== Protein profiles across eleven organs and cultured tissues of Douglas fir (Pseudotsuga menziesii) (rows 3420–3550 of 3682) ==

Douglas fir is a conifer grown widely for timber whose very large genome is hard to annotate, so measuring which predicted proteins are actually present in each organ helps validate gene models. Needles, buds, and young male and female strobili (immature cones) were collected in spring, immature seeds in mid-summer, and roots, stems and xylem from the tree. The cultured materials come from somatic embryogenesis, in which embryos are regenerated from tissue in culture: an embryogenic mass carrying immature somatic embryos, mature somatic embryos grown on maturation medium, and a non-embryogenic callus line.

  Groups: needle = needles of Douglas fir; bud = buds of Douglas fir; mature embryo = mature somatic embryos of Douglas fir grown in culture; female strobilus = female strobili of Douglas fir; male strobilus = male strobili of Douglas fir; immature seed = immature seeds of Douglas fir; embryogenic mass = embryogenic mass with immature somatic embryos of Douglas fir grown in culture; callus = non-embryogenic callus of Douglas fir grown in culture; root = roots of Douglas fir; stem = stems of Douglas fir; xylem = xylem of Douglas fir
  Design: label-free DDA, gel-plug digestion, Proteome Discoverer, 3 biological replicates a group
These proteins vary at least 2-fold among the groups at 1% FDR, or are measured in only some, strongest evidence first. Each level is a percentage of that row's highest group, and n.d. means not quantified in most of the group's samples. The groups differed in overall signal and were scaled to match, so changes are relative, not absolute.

Gene or accession	Protein name	needle	bud	mature embryo	female strobilus	male strobilus	immature seed	embryogenic mass	callus	root	stem	xylem
PSME_00000450-RA	probable nucleolar protein 5-2	n.d.	13	22	13	n.d.	33	100	n.d.	14	n.d.	10
PSME_00043019-RA	probable glycerol-3-phosphate dehydrogenase	76	68	63	59	100	41	92	69	73	64	63
PSME_00032099-RA	catalase isozyme 1-like	100	33	30	67	54	65	45	20	32	57	n.d.
PSME_00013340-RA	serine/threonine-protein kinase HT1	45	29	15	47	13	n.d.	42	23	100	27	n.d.
PSME_00007411-RA	14 kDa zinc-binding protein	47	24	100	n.d.	n.d.	n.d.	22	61	22	n.d.	75
PSME_00053056-RA	neurofilament heavy polypeptide-like	32	78	89	96	81	38	27	n.d.	100	33	n.d.
PSME_00038780-RA	ATP-dependent zinc metalloprotease FTSH 10, mitochondrial-like	100	79	33	69	69	n.d.	61	27	56	31	n.d.
PSME_00023615-RA	gamma tubulin	n.d.	100	19	76	55	n.d.	55	n.d.	65	21	27
PSME_00054257-RA	dehydrin COR47-like	n.d.	n.d.	20	n.d.	100	n.d.	n.d.	n.d.	n.d.	n.d.	n.d.
PSME_00032049-RA	NADH dehydrogenase	13	13	n.d.	n.d.	32	12	44	31	45	100	30
PSME_00029710-RA	translocon at the outer membrane of chloroplasts 64	100	n.d.	n.d.	n.d.	n.d.	n.d.	17	37	n.d.	68	n.d.
PSME_00006929-RA	ras-related protein RABD1	n.d.	n.d.	30	n.d.	n.d.	69	100	49	17	n.d.	n.d.
PSME_00002903-RA	heparanase, putative	22	19	n.d.	28	91	100	n.d.	12	23	n.d.	n.d.
PSME_00030323-RA	protein notum homolog isoform X1	n.d.	n.d.	n.d.	n.d.	n.d.	n.d.	n.d.	100	n.d.	17	34
PSME_00013613-RA	GTP-binding nuclear protein Ran1B isoform X1	35	66	40	56	51	47	55	39	100	45	72
PSME_00055856-RA	thioredoxin reductase 1	66	85	n.d.	100	33	62	80	48	23	60	n.d.
PSME_00056016-RA	shikimate O-hydroxycinnamoyltransferase	n.d.	n.d.	n.d.	n.d.	100	n.d.	22	n.d.	n.d.	n.d.	n.d.
PSME_00010347-RA	COP9 signalosome complex subunit 5b-like	50	98	94	44	100	54	80	60	68	75	94
PSME_00020210-RA	putative glucose-6-phosphate 1-epimerase	39	46	89	46	72	51	100	80	39	16	30
PSME_00028543-RA	UPF0160 protein C694.04c	56	42	72	52	42	74	100	78	71	44	51
PSME_00000783-RA	uroporphyrinogen decarboxylase	100	62	34	97	68	62	53	63	34	55	46
PSME_00043924-RA	NAP1-related protein 2-like isoform X2	n.d.	30	100	n.d.	n.d.	35	25	n.d.	20	50	27
PSME_00054207-RA	Late embryogenesis abundant protein-related / LEA protein-related, putative	37	36	100	19	22	n.d.	38	20	18	37	n.d.
PSME_00003097-RA	Mitogen-activated protein kinase kinase 6	24	100	n.d.	48	60	n.d.	52	60	65	37	n.d.
PSME_00042093-RA	short-chain dehydrogenase reductase 2a-like	n.d.	n.d.	63	n.d.	n.d.	100	12	27	39	60	29
PSME_00014984-RA	UDP-glycosyltransferase 86A1	100	n.d.	n.d.	n.d.	41	n.d.	14	n.d.	n.d.	n.d.	n.d.
PSME_00004521-RA	protein DCL, chloroplastic-like	52	96	68	79	36	n.d.	100	28	16	27	n.d.
PSME_00014795-RA	ubiquitin-conjugating enzyme E2 variant 1D	35	93	46	52	80	35	37	43	100	35	92
PSME_00015088-RA	poly(rC)-binding protein 1 isoform X1	n.d.	n.d.	100	n.d.	13	n.d.	9	29	n.d.	n.d.	31
PSME_00012845-RA	60S ribosomal protein L7a	n.d.	n.d.	45	56	n.d.	100	22	n.d.	8	n.d.	n.d.
PSME_00000622-RA	Mitochondrial glycoprotein family protein, putative isoform 1	47	100	53	66	55	33	66	65	38	37	68
PSME_00048731-RA	probable polyamine oxidase 5	n.d.	100	39	41	34	n.d.	27	16	40	n.d.	n.d.
PSME_00027039-RA	hexokinase	63	37	62	40	58	40	62	100	74	47	50
PSME_00013274-RA	glutathione synthetase, chloroplastic	100	48	48	62	23	41	58	39	79	71	78
PSME_00000620-RA	probable aldehyde dehydrogenase	34	48	41	39	54	100	47	38	46	50	41
PSME_00014265-RA	dnaJ protein ERDJ3B-like isoform X2	100	66	70	50	65	60	73	81	88	52	48
PSME_00004528-RA	cytochrome c1-2, heme protein, mitochondrial	79	48	36	34	53	52	51	72	100	64	56
PSME_00005367-RA	gamma carbonic anhydrase 1, mitochondrial-like	64	44	44	42	86	47	64	100	68	63	33
PSME_00022637-RA	Bromo-adjacent domain-containing protein	n.d.	n.d.	100	n.d.	n.d.	n.d.	n.d.	19	n.d.	n.d.	n.d.
PSME_00002306-RA	protein GDAP2 homolog	n.d.	72	69	50	47	n.d.	71	34	100	30	n.d.
PSME_00043453-RA	nuclear transport factor 2	46	100	65	66	93	60	65	62	57	53	57
PSME_00022450-RA	patatin-like protein 2 isoform X2	n.d.	n.d.	n.d.	n.d.	n.d.	n.d.	n.d.	23	n.d.	100	n.d.
PSME_00017606-RA	probable protein phosphatase 2C 59	100	40	45	60	53	56	69	79	61	36	68
PSME_00005958-RA	alpha carbonic anhydrase 7-like	n.d.	n.d.	32	n.d.	n.d.	100	n.d.	n.d.	n.d.	n.d.	n.d.
PSME_00037655-RA	GTP-binding nuclear protein Ran-A1	44	100	80	68	81	43	78	44	92	51	57
PSME_00008982-RA	phosphoribosylglycinamide formyltransferase, chloroplastic	100	78	64	39	33	50	59	88	38	58	27
PSME_00025796-RA	SEC1 family transport protein SLY1	20	47	46	85	100	67	64	33	99	24	n.d.
PSME_00051441-RA	protein NUCLEAR FUSION DEFECTIVE 4-like isoform X1	n.d.	n.d.	n.d.	n.d.	100	n.d.	14	n.d.	n.d.	n.d.	n.d.
PSME_00019335-RA	probable aspartyl aminopeptidase isoform X1	83	67	100	41	51	56	44	94	48	73	85
PSME_00000378-RA	calponin homology domain-containing protein DDB_G0272472	100	66	42	73	90	28	66	n.d.	37	23	n.d.
PSME_00026116-RA	NADH dehydrogenase	100	48	54	54	57	53	41	55	45	78	26
PSME_00040596-RA	protein LIGHT-DEPENDENT SHORT HYPOCOTYLS 4	n.d.	21	n.d.	33	n.d.	n.d.	n.d.	n.d.	24	100	15
PSME_00006154-RA	probable Xaa-Pro aminopeptidase P isoform X2	40	49	71	59	81	74	100	68	45	53	39
PSME_00030925-RA	serine hydroxymethyltransferase 3, chloroplastic	58	100	48	62	41	30	39	31	44	43	50
PSME_00048060-RA	not_annotated	n.d.	49	n.d.	100	46	n.d.	n.d.	n.d.	21	n.d.	n.d.
PSME_00025786-RA	purple acid phosphatase 22	n.d.	13	n.d.	n.d.	n.d.	n.d.	n.d.	100	n.d.	n.d.	n.d.
PSME_00023257-RA	vacuolar protein sorting-associated protein 4-like	37	78	24	60	87	n.d.	35	37	100	58	64
PSME_00033888-RA	TIM-barrel signal transduction protein isoform 2	n.d.	27	63	28	35	100	34	72	40	50	44
PSME_00005463-RA	extensin	46	21	100	22	32	n.d.	96	n.d.	17	66	n.d.
PSME_00050271-RA	pyruvate kinase, cytosolic isozyme	48	45	46	48	33	73	34	100	49	44	72
PSME_00043045-RA	12-oxophytodienoate reductase 2-like isoform X1	100	51	n.d.	64	44	n.d.	15	26	21	25	17
PSME_00046711-RA	glyoxylate/succinic semialdehyde reductase 1	49	48	34	42	39	33	66	100	86	55	56
PSME_00047875-RA	putative phosphatidylglycerol/phosphatidylinositol transfer protein DDB_G0282179	40	n.d.	23	n.d.	17	27	n.d.	47	n.d.	39	100
PSME_00035569-RA	peroxisomal membrane protein PEX14-like isoform X3	22	100	30	37	61	47	36	25	48	48	22
PSME_00019301-RA	DEAD-box ATP-dependent RNA helicase 8	100	84	67	82	n.d.	29	100	38	40	58	n.d.
PSME_00040503-RA	mitochondrial import inner membrane translocase subunit tim54 isoform X2	n.d.	n.d.	n.d.	n.d.	n.d.	43	17	60	100	97	n.d.
PSME_00037876-RA	cell wall integrity protein scw1	31	77	100	43	68	27	72	67	34	64	47
PSME_00004714-RA	glutamate decarboxylase 1-like	61	37	n.d.	100	29	n.d.	n.d.	n.d.	16	n.d.	n.d.
PSME_00030715-RA	developmentally-regulated G-protein 2	27	47	74	100	n.d.	32	60	n.d.	91	27	n.d.
PSME_00001016-RA	protein argonaute 10	68	n.d.	86	n.d.	n.d.	47	100	41	26	58	23
PSME_00031579-RA	LOW QUALITY PROTEIN: probable glutamate carboxypeptidase 2	n.d.	n.d.	20	n.d.	n.d.	n.d.	n.d.	100	n.d.	n.d.	n.d.
PSME_00030152-RA	beta-glucosidase 12-like	n.d.	46	n.d.	100	41	n.d.	n.d.	n.d.	n.d.	26	n.d.
PSME_00012777-RA	Ferredoxin--nitrite reductase	51	n.d.	100	19	n.d.	18	55	54	30	n.d.	n.d.
PSME_00030653-RA	not_annotated	n.d.	62	74	83	100	n.d.	n.d.	19	23	36	n.d.
PSME_00018015-RA	caffeic acid 3-O-methyltransferase	100	n.d.	53	21	n.d.	44	n.d.	41	49	84	n.d.
PSME_00049240-RA	Os08g0473800, partial	12	n.d.	100	n.d.	n.d.	21	n.d.	n.d.	n.d.	n.d.	n.d.
PSME_00003471-RA	26S proteasome non-ATPase regulatory subunit 1 homolog A	52	78	53	100	72	56	58	59	40	56	61
PSME_00000112-RA	oligouridylate-binding protein 1-like isoform X2	53	100	74	48	66	31	79	53	42	85	74
PSME_00040673-RA	Uncharacterized protein isoform 1	n.d.	47	69	50	61	45	100	69	29	35	n.d.
PSME_00049627-RA	AP-4 complex subunit epsilon isoform X1	n.d.	68	61	91	82	100	85	26	97	42	n.d.
PSME_00003185-RA	WPP domain-interacting protein 2	26	97	85	100	80	27	33	60	90	77	75
PSME_00010837-RA	vesicle-associated membrane protein 711	100	n.d.	42	n.d.	n.d.	49	32	n.d.	n.d.	13	22
PSME_00011987-RA	splicing factor U2af small subunit B-like	n.d.	n.d.	100	n.d.	n.d.	22	61	n.d.	n.d.	n.d.	n.d.
PSME_00022248-RA	carotenoid 9,10(9',10')-cleavage dioxygenase	100	46	n.d.	84	49	n.d.	66	30	n.d.	79	n.d.
PSME_00001830-RA	40S ribosomal protein S15a-1 isoform X1	n.d.	n.d.	n.d.	100	n.d.	n.d.	n.d.	n.d.	22	n.d.	n.d.
PSME_00049307-RA	desumoylating isopeptidase 1	n.d.	55	100	20	65	n.d.	31	34	68	n.d.	n.d.
PSME_00027881-RA	hepatoma-derived growth factor-related protein 2-like	n.d.	n.d.	100	n.d.	n.d.	30	85	n.d.	n.d.	n.d.	n.d.
PSME_00020559-RA	40S ribosomal protein S27-2	47	92	58	100	89	82	54	53	89	62	67
PSME_00000801-RA	cyclophilin, putative	46	70	59	66	100	35	47	35	70	70	34
PSME_00038362-RA	glyceraldehyde-3-phosphate dehydrogenase GAPCP2, chloroplastic	n.d.	n.d.	n.d.	16	n.d.	n.d.	n.d.	n.d.	n.d.	45	100
PSME_00007345-RA	transmembrane 9 superfamily member 7	n.d.	n.d.	23	n.d.	n.d.	n.d.	100	n.d.	23	n.d.	n.d.
PSME_00010763-RA	programmed cell death protein 4-like	n.d.	n.d.	100	n.d.	30	n.d.	22	n.d.	n.d.	n.d.	n.d.
PSME_00030196-RA	methyl-CpG-binding domain-containing protein 5 isoform X3	n.d.	52	36	36	40	n.d.	21	100	28	96	n.d.
PSME_00039500-RA	inosine-5'-monophosphate dehydrogenase 2	61	61	46	63	57	49	50	45	54	76	100
PSME_00001765-RA	guanosine nucleotide diphosphate dissociation inhibitor 2	52	48	47	67	66	49	60	72	91	62	100
PSME_00007098-RA	uninformative	n.d.	77	70	46	n.d.	n.d.	100	67	30	n.d.	n.d.
PSME_00051954-RA	galactose oxidase-like	n.d.	31	n.d.	22	35	n.d.	43	67	100	24	90
PSME_00023444-RA	peptidase family protein	64	17	32	15	36	36	34	100	25	43	34
PSME_00046864-RA	cell division cycle 5-like protein	22	66	100	68	38	n.d.	74	28	15	34	n.d.
PSME_00028022-RA	beta-glucosidase 12-like	n.d.	n.d.	n.d.	n.d.	n.d.	n.d.	n.d.	100	17	n.d.	n.d.
PSME_00007847-RA	AP-2 complex subunit alpha-1	46	76	49	94	71	35	97	100	81	63	59
PSME_00002755-RA	ras-related protein RABA5a-like	n.d.	n.d.	n.d.	53	22	n.d.	100	60	44	20	n.d.
PSME_00039822-RA	proteasome subunit beta type-3	50	54	79	29	44	74	59	100	46	43	54
PSME_00043294-RA	20 kDa chaperonin, chloroplastic	100	33	96	22	25	41	29	66	24	n.d.	n.d.
PSME_00049513-RA	growth-regulating factor	54	100	n.d.	25	n.d.	n.d.	n.d.	n.d.	n.d.	n.d.	n.d.
PSME_00000323-RA		28	41	26	37	100	20	48	27	27	19	28
PSME_00009192-RA	Coatomer subunit beta-1	16	22	15	26	n.d.	n.d.	36	n.d.	n.d.	100	54
PSME_00015945-RA	beta-amylase 1, chloroplastic	52	28	50	20	100	n.d.	94	21	35	n.d.	n.d.
PSME_00035525-RA	EH domain-containing protein 1-like isoform X2	56	80	54	60	73	n.d.	44	40	100	55	49
PSME_00040714-RA		46	81	20	49	n.d.	n.d.	53	71	34	100	75
PSME_00015538-RA	probable N-acetyl-gamma-glutamyl-phosphate reductase, chloroplastic	49	34	82	31	49	100	29	33	39	63	53
PSME_00046769-RA	urease	n.d.	60	27	35	33	58	40	100	47	30	20
PSME_00020572-RA	hydrolase, NUDIX family protein	91	n.d.	n.d.	38	71	n.d.	35	n.d.	28	100	81
PSME_00046906-RA	protein STRICTOSIDINE SYNTHASE-LIKE 5-like	59	n.d.	75	22	57	100	44	72	38	n.d.	n.d.
PSME_00049017-RA	mannose-1-phosphate guanylyltransferase 1	n.d.	26	77	n.d.	n.d.	n.d.	100	44	55	n.d.	n.d.
PSME_00052448-RA	ADR12-2 family protein	n.d.	n.d.	100	n.d.	n.d.	n.d.	14	18	n.d.	n.d.	n.d.
PSME_00032253-RA	soluble inorganic pyrophosphatase 1 isoform X1	17	n.d.	30	n.d.	28	75	46	100	57	26	n.d.
PSME_00006546-RA	dnaJ homolog subfamily C member 16-like isoform X2	n.d.	37	38	58	100	27	49	23	81	41	41
PSME_00013768-RA	LIM domain-containing protein WLIM1 isoform X1	n.d.	n.d.	23	n.d.	21	100	n.d.	n.d.	76	21	n.d.
PSME_00022950-RA	Uncharacterized protein isoform 1	n.d.	n.d.	100	n.d.	n.d.	82	73	28	n.d.	n.d.	33
PSME_00033267-RA	probable methionine--tRNA ligase isoform X4	59	100	94	72	64	78	57	47	55	68	43
PSME_00014205-RA	branched-chain amino acid aminotransferase, putative	47	89	94	70	41	n.d.	63	49	31	41	100
PSME_00040602-RA	short-chain dehydrogenase reductase 2a-like isoform 1	29	n.d.	n.d.	n.d.	n.d.	n.d.	32	n.d.	16	100	30
PSME_00047795-RA	protein HOTHEAD-like isoform X1	n.d.	n.d.	100	n.d.	n.d.	n.d.	31	24	n.d.	n.d.	n.d.
PSME_00037479-RA		45	n.d.	100	n.d.	n.d.	n.d.	38	72	n.d.	n.d.	n.d.
PSME_00033495-RA	peptidyl-prolyl cis-trans isomerase FKBP15-1-like	40	82	52	81	100	76	57	43	88	53	41
PSME_00009186-RA	structural maintenance of chromosomes protein 2-1	n.d.	100	n.d.	50	n.d.	n.d.	26	22	32	n.d.	n.d.
PSME_00021195-RA	E3 ubiquitin-protein ligase UPL4	n.d.	28	89	99	26	75	100	77	n.d.	29	n.d.
PSME_00025257-RA	purple acid phosphatase superfamily protein	n.d.	n.d.	32	n.d.	n.d.	16	n.d.	n.d.	n.d.	n.d.	100
PSME_00044121-RA	feruloyl CoA ortho-hydroxylase 2-like	34	66	27	n.d.	31	n.d.	36	16	100	53	60
PSME_00050096-RA	probable xyloglucan endotransglucosylase/hydrolase protein B	41	46	22	n.d.	100	47	52	n.d.	48	n.d.	n.d.